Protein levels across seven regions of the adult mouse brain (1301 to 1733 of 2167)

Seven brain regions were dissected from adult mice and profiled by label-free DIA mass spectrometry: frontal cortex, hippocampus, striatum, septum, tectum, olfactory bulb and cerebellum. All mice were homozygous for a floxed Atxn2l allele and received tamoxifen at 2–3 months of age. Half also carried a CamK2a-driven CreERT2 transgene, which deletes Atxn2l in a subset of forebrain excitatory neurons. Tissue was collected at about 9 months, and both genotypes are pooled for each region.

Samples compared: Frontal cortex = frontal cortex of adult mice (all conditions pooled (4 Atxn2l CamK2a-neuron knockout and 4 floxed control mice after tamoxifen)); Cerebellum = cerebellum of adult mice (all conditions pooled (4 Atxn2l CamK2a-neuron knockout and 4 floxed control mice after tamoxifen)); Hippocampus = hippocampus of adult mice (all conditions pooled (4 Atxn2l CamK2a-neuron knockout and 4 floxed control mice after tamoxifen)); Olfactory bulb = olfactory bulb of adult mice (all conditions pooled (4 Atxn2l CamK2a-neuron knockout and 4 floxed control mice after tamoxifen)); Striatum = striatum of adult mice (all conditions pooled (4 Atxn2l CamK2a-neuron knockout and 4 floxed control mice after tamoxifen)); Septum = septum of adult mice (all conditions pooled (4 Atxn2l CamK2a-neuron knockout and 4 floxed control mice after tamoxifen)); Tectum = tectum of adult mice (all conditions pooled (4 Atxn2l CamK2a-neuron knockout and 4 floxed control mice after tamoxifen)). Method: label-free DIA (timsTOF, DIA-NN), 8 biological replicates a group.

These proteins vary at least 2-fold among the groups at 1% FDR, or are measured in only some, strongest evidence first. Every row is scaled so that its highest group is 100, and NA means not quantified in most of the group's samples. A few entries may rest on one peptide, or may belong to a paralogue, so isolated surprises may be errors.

gene,name,matched species,Frontal cortex,Cerebellum,Hippocampus,Olfactory bulb,Striatum,Septum,Tectum
SNRNP27,,,60,100,54,72,34,50,37
CALCRL,,,39,95,64,37,42,100,43
CADM4,,,38,100,37,31,55,58,73
GCAT,,,55,100,49,41,46,44,60
CWF19L1,,,53,100,43,69,47,51,47
PTBP1,,,42,63,58,66,54,100,59
QRICH1,,,60,100,54,79,45,46,49
CDK17,,,99,58,90,100,83,74,48
SLC8A1,,,59,39,83,78,76,100,64
GABBR2,,,100,89,97,45,84,65,91
PHLDA3,,,43,41,38,39,73,68,100
GABRA5,,,54,NA,100,59,25,50,34
VAV3,,,61,47,50,46,100,46,86
PAN3,,,61,100,62,61,52,57,38
OSBPL7,,,66,67,71,44,82,100,90
PALS1,,,51,66,47,38,73,100,93
INTS10,,,51,100,56,74,46,57,34
HRAS,,,92,48,89,57,100,97,91
FRG1,,,48,100,47,86,48,48,55
KIF21B,,,89,45,82,100,78,79,67
PRMT8,,,100,74,92,72,51,73,37
SAFB,,,52,100,55,80,45,49,47
SRRM1,,,56,100,55,76,45,52,54
KCNIP1,,,44,38,NA,100,55,56,73
PANX2,,,45,72,67,41,71,61,100
CHGA,,,35,27,40,100,47,48,73
CHD2,,,68,100,68,76,50,61,51
MTA1,,,65,95,72,100,64,72,50
VPS37B,,,100,83,84,86,66,65,48
PCF11,,,47,100,51,60,39,41,50
SAMD14,,,50,98,77,45,76,93,100
PTGFRN,,,77,44,45,54,79,74,100
RBM12,,,59,100,65,86,50,57,55
NEXN,,,32,46,NA,27,100,NA,47
CBX1,,,56,100,46,72,36,35,43
KAT5,,,40,100,38,53,38,41,37
LRP4,,,90,38,100,72,50,85,51
RBM3,,,31,100,35,42,39,38,32
MDGA2,,,74,46,59,65,88,95,100
RDH10,,,47,100,50,38,60,92,50
MEGF9,,,100,56,95,61,50,39,55
FHOD3,,,100,31,56,65,75,64,75
ALKBH5,,,27,100,29,34,35,40,35
FGD4,,,59,64,100,79,52,78,49
CDC73,,,47,100,52,69,45,61,45
GLIPR2,,,40,100,30,47,26,30,34
GAREM1,,,61,40,100,81,61,71,54
KCND2,,,53,100,73,75,57,33,45
NRP2,,,43,NA,100,62,48,63,38
PPM1L,,,68,100,59,69,54,41,71
WDR19,,,48,51,51,100,61,81,64
TRIM67,,,56,100,54,47,38,42,41
LSM14B,,,55,100,32,50,34,38,33
GAS7,,,100,72,87,49,58,56,40
ZKSCAN1,,,53,100,53,56,41,54,52
FRZB,,,46,NA,66,100,NA,31,NA
SLC25A35,,,37,36,41,100,33,32,37
SNRNP40,,,57,100,57,68,46,48,48
GRIN2C,,,74,32,100,NA,NA,NA,34
STXBP2,,,38,47,44,46,55,100,53
CNN3,,,49,100,68,95,63,87,72
NID1,,,48,100,51,50,57,76,91
GABRA2,,,68,36,100,82,55,83,42
MAP9,,,100,48,93,84,78,72,62
DPP4,,,49,87,45,100,NA,NA,25
PNP,,,41,79,49,62,72,100,70
XRCC1,,,40,100,52,67,49,55,63
SPAG7,,,44,100,42,74,55,47,68
ZNF800,,,46,100,49,52,50,52,57
KIAA1522,KIAA1522,Felis catus,100,56,74,39,42,58,35
FOXP1,,,100,42,67,59,100,46,45
THOC1,,,54,100,53,80,50,51,48
DDX5,,,56,100,49,61,41,52,43
SOS1,,,55,48,68,55,81,78,100
ANO6,,,44,100,72,66,55,88,76
ULK3,,,100,43,80,83,76,58,78
CDK5R1,,,100,40,86,87,77,59,52
SSBP1,,,49,100,45,91,54,52,59
CHD5,,,95,36,87,100,58,51,85
DAB1,,,96,46,100,68,82,79,61
PHF2,,,45,100,51,71,51,46,47
JADE2,,,34,100,31,36,49,44,60
POLR2G,,,50,100,60,67,56,59,53
ING1,,,42,100,42,68,43,36,37
MTMR12,,,93,60,100,64,70,86,48
XRN2,,,71,70,68,100,50,49,43
SPATS2L,,,100,46,93,67,97,91,94
SLC25A16,,,97,27,96,100,53,55,40
ABCC4,,,40,67,45,67,46,100,56
ZC2HC1A,,,76,47,71,72,100,78,83
SGCD,,,40,80,43,100,NA,28,39
LRRTM3,,,100,49,48,73,59,40,53
C3orf18,,,NA,100,NA,68,42,41,32
SHTN1,,,68,44,73,100,87,80,82
RALYL,,,55,100,52,45,33,49,52
RABL2B,,,47,36,56,100,63,89,57
RAB27B,,,48,24,49,37,73,82,100
SMNDC1,,,55,100,44,61,46,57,46
SRSF10,,,65,100,58,72,49,50,52
ENSA,,,93,44,100,78,71,91,66
SDCBP,,,66,62,100,39,53,67,50
SEC24D,,,40,39,64,56,48,100,48
SEPHS1,,,51,100,56,78,50,60,51
PBX3,,,NA,32,NA,100,38,NA,34
NHSL1,,,44,100,69,41,48,44,61
FMO1,,,36,50,35,100,54,56,43
ERBB4,,,100,43,95,89,77,74,87
SETD2,,,50,100,48,64,45,51,45
CDH22,,,60,100,38,57,41,31,41
PLEKHG1,,,29,NA,29,NA,100,42,75
PPP4R2,,,69,94,60,100,46,61,54
CALY,,,79,34,100,63,94,90,97
TNS3,,,38,100,39,45,48,50,56
PIP5K1A,,,79,46,100,77,73,73,61
SLC24A4,,,66,12,28,59,57,100,69
DNMT3A,,,NA,100,NA,53,NA,33,NA
PKIG,,,76,31,67,100,50,43,40
PAF1,,,55,100,47,74,60,62,59
PROX1,,,NA,57,100,NA,51,55,39
IQCB1,,,81,35,100,82,73,85,71
HDGF,,,46,100,45,71,45,48,45
UCN,,,NA,23,NA,14,NA,NA,100
NCOA2,,,66,100,60,94,59,70,49
ABCG4,,,76,52,66,50,76,63,100
RYBP,,,51,100,42,72,43,71,36
SRSF1,,,53,100,37,61,45,49,53
TAGLN,,,57,100,69,70,33,35,65
CLSTN3,,,41,100,39,40,52,49,54
LIMK1,,,41,40,46,44,74,44,100
COL6A2,,,30,100,40,51,21,36,38
GAP43,,,66,28,74,54,100,82,100
UNC5B,,,42,100,52,90,77,83,73
TLE3,,,54,100,62,98,49,60,54
CUTC,,,72,100,67,52,54,44,54
CAVIN3,,,49,100,74,80,38,39,67
MYOF,,,39,62,64,64,32,100,42
CCAR2,,,74,96,75,100,49,54,61
RGS3,,,43,87,38,100,77,59,72
CBARP,,,76,35,71,59,77,69,100
ABCC8,,,100,80,78,47,77,66,69
KDM5A,,,52,100,52,76,47,43,56
KANK2,,,35,100,52,68,54,63,54
CLCN2,,,42,100,46,47,43,52,54
NECTIN3,,,88,30,100,45,44,82,42
CPSF4,,,58,100,42,66,51,61,41
BAIAP2L1,,,NA,NA,20,44,NA,100,NA
DGUOK,,,34,100,46,69,71,63,47
TTC39C,,,45,61,66,100,52,68,72
JAKMIP1,,,100,44,80,86,89,85,86
TH,,,54,NA,NA,100,52,NA,29
GK2,,,77,84,100,45,95,74,91
GSTO1,,,36,26,45,33,49,100,58
PRR12,,,56,100,60,77,40,43,40
GNB4,,,97,100,49,73,59,59,45
EML1,,,64,100,47,76,76,48,90
SPARCL1,,,53,70,50,47,62,41,100
TBC1D25,,,100,41,89,61,72,75,66
PLEKHA7,,,52,100,70,45,94,94,92
NUP210,,,60,100,55,74,50,51,43
BCAN,,,71,88,100,48,94,97,91
SEPTIN6,,,100,43,88,48,89,61,89
SNX18,,,47,72,50,100,53,62,51
TAF2,,,47,100,54,68,39,46,54
FKBP9,,,43,51,40,45,52,100,46
GDPD5,,,46,47,35,100,48,33,35
DHX16,,,43,100,41,56,NA,NA,NA
CCT6B,,,77,47,90,67,80,100,84
RALY,,,53,100,44,56,39,48,42
PRDM10,,,49,100,60,74,38,39,43
CNR1,,,59,100,86,51,44,51,45
STMN4,,,55,42,47,51,100,62,86
ISG20L2,,,39,100,45,51,47,40,48
TUBB2A,,,20,97,64,17,80,100,48
RBM17,,,52,100,56,75,47,65,48
THAP12,,,NA,100,46,47,NA,NA,39
KCNJ3,,,86,62,100,62,44,68,47
ZSCAN26,,,39,100,37,51,52,59,52
PRAG1,,,69,100,60,52,48,62,43
DNAJC16,,,46,100,53,60,42,33,50
CARMIL3,,,66,46,100,76,84,73,83
UCHL1,,,100,47,83,71,98,85,95
C9orf78,,,48,100,40,53,42,44,46
CLMP,,,88,44,80,100,45,46,54
VSNL1,,,84,78,75,47,90,100,89
MCFD2,,,23,65,12,47,58,100,55
HTATSF1,,,49,100,64,67,44,54,52
PAXBP1,,,62,100,60,60,47,46,59
C1QTNF4,,,79,45,78,100,83,64,66
GPC1,,,65,37,100,66,56,83,50
HSD11B1,,,34,100,50,NA,34,38,51
PRPF38B,,,41,100,42,63,47,50,42
PRCC,,,67,100,65,85,52,48,60
CAMK2N2,,,46,52,40,54,50,53,100
FXYD1,,,41,100,36,49,42,41,43
SUDS3,,,62,100,69,65,45,45,38
ATAT1,,,70,43,87,64,100,97,82
IGSF8,,,64,52,59,39,100,91,89
PAX6,,,NA,100,NA,32,NA,NA,NA
C1orf198,Chromosome 1 open reading frame 198,Moschus moschiferus,61,43,63,40,79,69,100
FAM50A,,,53,100,62,94,46,75,66
GNA13,,,62,85,71,50,85,83,100
NDRG4,,,74,50,79,82,82,58,100
LHPP,,,57,47,100,73,84,86,57
MCRS1,,,66,100,55,62,41,45,NA
TPPP3,,,45,100,36,34,65,97,88
CPNE2,,,54,78,100,67,76,99,47
DDX17,,,59,100,51,85,49,53,60
SAMD12,,,97,53,85,100,50,58,46
TRHDE,,,66,47,100,49,40,74,35
DENND4C,,,53,56,43,100,47,47,49
MRPS23,,,100,40,78,74,70,65,81
PTPN2,,,42,100,41,58,NA,NA,NA
DNAL1,,,83,49,87,89,72,100,56
NOSIP,,,48,100,53,79,51,45,53
WDR17,,,85,38,63,100,96,70,62
MBNL2,,,88,52,100,83,45,36,29
PTPRF,,,85,47,79,96,100,86,98
NTRK3,,,64,51,100,60,47,55,37
RAB43,,,37,100,42,58,48,57,42
PAFAH1B3,,,43,60,44,77,78,55,100
ITPR3,,,53,100,51,83,48,47,50
LIN7B,,,58,34,48,46,100,61,87
SH3GL1,,,82,100,72,72,50,64,34
NCAN,,,100,42,99,64,41,68,54
ZBTB14,,,35,100,42,54,NA,NA,43
DPP10,,,100,47,67,57,89,66,67
AK4P3,,,45,60,100,23,48,85,26
GNG11,,,49,85,40,49,81,76,100
RHOQ,,,41,47,40,73,58,47,100
EPHB6,,,100,NA,49,31,84,53,49
SNRPF,,,64,100,70,81,49,55,61
EPB41L4B,,,70,92,63,46,80,73,100
PPM1F,,,64,44,66,57,84,76,100
PACSIN3,,,54,100,51,59,49,54,48
CDH20,,,47,100,52,46,62,57,73
POLB,,,39,100,43,50,43,48,51
IFT140,,,45,56,71,100,69,92,56
OSBPL10,,,92,45,86,50,100,63,89
KCNN2,,,59,97,100,51,43,53,74
SPOCK2,,,57,100,54,44,70,59,74
CFL2,,,59,77,65,49,84,66,100
ASH2L,,,44,100,50,63,51,45,46
FGF2,,,37,72,44,65,67,100,71
PGM5,,,59,100,80,85,49,83,67
RPL7L1,,,36,100,43,38,42,48,53
PRPF18,,,68,100,45,69,53,54,47
NDN,,,46,47,43,56,72,90,100
RND3,,,51,45,40,100,76,58,80
DOCK11,,,50,76,89,100,62,96,69
EFNB3,,,56,47,50,52,100,96,87
PALLD,,,47,100,49,47,42,40,54
Fam221a,Protein FAM221A,Burhinus bistriatus,30,38,NA,100,NA,NA,NA
NECAP1,,,83,48,100,70,59,57,48
SKI,,,37,100,48,46,37,34,NA
ISY1,,,59,100,62,69,50,49,54
JPT2,,,47,92,47,78,100,90,100
IFT74,,,67,36,66,72,66,100,61
MIF4GD,,,40,100,46,56,52,66,53
PTAR1,,,55,100,58,66,60,56,49
PURG,,,100,53,97,83,54,61,47
IRS1,,,49,100,53,48,45,51,38
PXK,,,48,100,48,69,54,59,75
RSBN1L,,,41,100,NA,64,NA,59,42
PKN2,,,49,100,54,70,62,72,68
ZMAT2,,,83,100,66,72,47,59,50
KCNT2,,,92,NA,100,45,54,71,37
U2AF1,,,78,100,69,79,44,45,50
SUGP1,,,54,100,60,73,48,51,60
C2orf69,,,79,47,100,63,93,99,85
NOL10,,,48,100,50,57,48,50,70
TDG,,,59,89,62,100,45,45,48
NMNAT1,,,31,100,NA,53,NA,NA,47
KRT18,,,NA,20,NA,NA,NA,100,NA
TPPP,,,71,49,76,64,89,100,80
PHAF1,,,58,44,100,59,93,72,58
ANP32B,,,45,100,45,77,27,43,35
IFT52,,,58,41,54,74,77,100,77
PRKCQ,,,58,46,56,58,95,100,97
ZNF384,,,49,100,50,68,NA,42,NA
IRF2BP2,,,53,100,44,68,51,59,48
NME3,,,32,39,35,100,50,41,50
PPP2R2C,,,100,50,88,68,73,61,58
THOC7,,,62,100,63,87,53,40,42
IGFBP5,,,43,48,69,48,100,95,77
CROCC,,,86,41,88,91,90,100,55
USP31,,,100,47,90,60,91,74,87
FGB,,,61,100,56,77,38,94,79
FOXO3,,,34,100,41,50,NA,36,41
TTL,,,100,46,77,65,80,60,59
ZC3H4,,,47,100,39,75,41,50,40
GRHPR,,,59,43,47,30,85,100,80
CACNA1C,,,93,49,100,99,76,60,69
CPEB4,,,75,100,76,71,50,53,50
RFC2,,,47,100,48,63,56,50,51
PKNOX2,,,100,30,76,91,NA,37,NA
FOLH1,,,31,40,35,27,71,54,100
CACHD1,,,44,66,76,48,72,76,100
RELL2,,,67,36,60,43,71,62,100
HDAC9,,,63,NA,45,100,60,NA,50
IFT122,,,53,50,64,100,70,92,66
FAH,,,78,33,70,40,58,91,100
LRRK2,,,100,94,45,43,77,44,44
JUN,,,42,100,85,70,43,57,44
FN3KRP,,,100,85,87,46,85,82,92
CEP120,,,47,100,61,74,51,53,38
FAM98B,,,57,100,61,73,50,53,55
FLRT3,,,98,47,100,71,72,52,56
PHLDA1,,,83,NA,100,97,53,66,46
MOSPD1,,,44,44,41,40,44,100,47
CAMK1G,,,100,39,73,69,63,60,60
ANKRD29,,,40,100,31,33,51,42,76
SH3RF1,,,100,42,99,79,73,86,65
NRG2,,,35,100,NA,36,27,39,46
CPLX1,,,77,65,74,71,76,46,100
RSPH4A,,,NA,NA,NA,34,55,100,34
ARAF,,,36,62,47,59,86,100,72
CNN1,,,47,100,65,50,22,29,46
PPP4R3A,,,64,100,47,73,50,49,50
TWF2,,,99,49,100,61,78,78,61
PCDH9,,,100,50,94,68,80,72,77
SLC18A2,,,100,NA,47,77,99,63,45
MED12,,,49,76,55,100,43,54,38
LRCH3,,,37,100,46,53,46,66,48
BTAF1,,,64,68,67,100,44,45,45
BRINP2,,,100,NA,59,59,83,39,36
RBM12B,,,68,100,65,89,54,49,55
LIN7A,,,68,100,47,64,45,46,38
PHACTR2,,,53,100,49,81,63,78,56
MEPCE,,,54,100,41,64,51,55,61
DOCK2,,,98,48,88,100,89,78,81
MYL9,,,54,100,54,81,42,45,66
EFHD2,,,96,51,52,58,100,48,71
AS3MT,,,52,76,41,61,84,100,100
ABCA5,,,70,79,49,64,57,38,100
KLHL4,,,63,84,54,42,100,79,96
SLC20A1,,,64,68,62,100,46,44,58
KCNN3,,,60,NA,49,83,100,85,62
IDS,,,73,28,100,62,51,56,53
UBR5,,,71,100,64,79,46,48,53
EHD2,,,54,100,65,69,47,62,77
FKBP1A,,,73,48,91,74,86,100,56
DHX38,,,64,100,60,79,45,49,46
KIT,,,48,73,100,43,32,44,NA
STAG2,,,49,100,52,66,50,50,49
TPM4,,,39,98,36,29,67,100,86
GSN,,,53,61,47,79,82,100,74
SMC5,,,45,100,39,66,42,48,62
TPRKB,,,81,62,79,100,30,62,77
MSL3,,,49,100,59,58,43,41,48
GRIK3,,,98,70,57,100,58,63,49
PTPN13,,,59,56,50,100,50,60,58
PHYHIP,,,100,88,100,51,67,69,46
ARHGEF25,,,63,47,100,42,40,64,46
POLR2I,,,47,100,66,70,60,58,59
MTX3,,,52,95,60,47,76,48,100
MLF2,,,100,57,78,75,51,47,48
RPS6KA6,,,60,NA,46,72,100,60,88
LUM,,,25,62,39,49,32,100,29
TAF7,,,53,100,43,64,50,52,67
CAMTA2,,,71,71,100,43,41,67,57
AKR1B15,,,49,88,54,53,55,46,100
TAGLN3,,,74,100,60,48,76,74,78
SNRPE,,,49,100,57,70,63,67,50
EDF1,,,55,100,53,57,51,44,57
RBM42,,,NA,100,NA,55,NA,52,29
ABAT,,,53,81,46,69,88,77,100
YBX1,,,55,70,52,100,48,56,49
ATP8A2,,,61,49,53,61,75,63,100
COIL,,,51,100,49,71,44,55,54
STUM,,,83,NA,100,17,38,58,15
TNFRSF21,,,69,49,100,71,75,79,86
UBE2A,,,51,100,33,68,35,32,34
SETD1A,,,49,100,52,78,49,44,54
SP9,,,NA,NA,NA,100,NA,38,NA
RUNDC3B,,,75,46,86,66,100,96,87
HIBADH,,,54,100,45,69,73,62,100
AMT,,,46,64,44,42,85,60,100
RCAN2,,,68,51,44,44,97,64,100
HIRA,,,58,100,60,73,47,57,49
DDC,,,55,NA,NA,45,100,63,77
EVL,,,94,44,73,100,81,68,91
MIGA2,,,71,63,72,59,67,48,100
TMTC1,,,74,36,38,100,NA,68,52
VSTM2L,,,57,36,67,53,74,83,100
RCC2,,,57,100,58,71,53,58,50
SLC6A9,,,NA,100,NA,64,56,45,80
NGFR,,,41,59,46,100,62,63,57
DNTTIP2,,,68,100,48,74,50,60,46
FAM13A,,,NA,100,34,46,NA,NA,NA
POLR2C,,,43,100,34,60,47,42,54
ANO4,,,59,45,46,52,66,55,100
LPIN1,,,50,64,50,41,68,53,100
SYNJ2,,,69,63,71,49,93,100,93
PGM3,,,36,100,50,68,72,74,53
SP3,,,50,100,49,71,52,51,53
NOLC1,,,64,82,49,73,77,81,100
ITPA,,,88,50,100,72,81,86,81
FUT9,,,89,100,57,56,71,43,81
RETREG1,,,59,49,51,87,100,75,87
STEEP1,,,39,100,39,50,45,41,49
PKNOX1,,,45,59,48,100,36,43,50
POLD1,,,57,100,43,68,48,41,47
AKR1B10,,,56,87,60,48,83,72,100
CAPN1,,,62,100,78,50,60,65,82
SEMA3E,,,35,36,100,61,47,62,46
PCDHAC2,,,93,41,100,75,70,55,53
LPCAT4,,,71,100,32,43,61,33,52
NID2,,,52,50,49,58,55,100,64
ATXN3,,,46,NA,94,85,86,100,NA
RCOR1,,,62,100,56,90,54,59,43
PTBP3,,,44,63,63,100,44,58,40
XPR1,,,95,48,70,87,100,78,95
THOC6,,,60,100,63,73,49,58,46
CLIP4,,,100,49,79,98,85,87,88
ARHGEF26,,,49,82,100,53,59,98,65
PHF21A,,,60,100,41,73,67,40,NA
TSNAX,,,54,100,35,67,75,59,71
AP1S1,,,100,45,88,68,86,74,62
PABPC5,,,76,40,84,67,80,95,100
TPD52,,,100,43,84,72,84,69,74
DNAAF10,,,58,75,53,48,100,95,94
NCL,,,54,100,46,69,50,58,49
CDKN2AIP,,,65,80,64,100,51,65,50
BRD7,,,32,100,NA,69,44,55,50
DIPK1A,,,39,100,34,NA,63,64,73
ABHD17C,,,70,48,94,68,84,100,71
HMGCS1,,,100,48,82,68,63,61,76
KANK3,,,46,33,NA,100,NA,NA,NA
FIZ1,,,41,100,51,81,55,50,65
SLC39A6,,,89,39,90,81,100,94,99
CHRM2,,,46,NA,44,72,53,46,100
ABCG2,,,100,45,86,57,89,76,86
TRIM46,,,100,50,73,71,69,62,50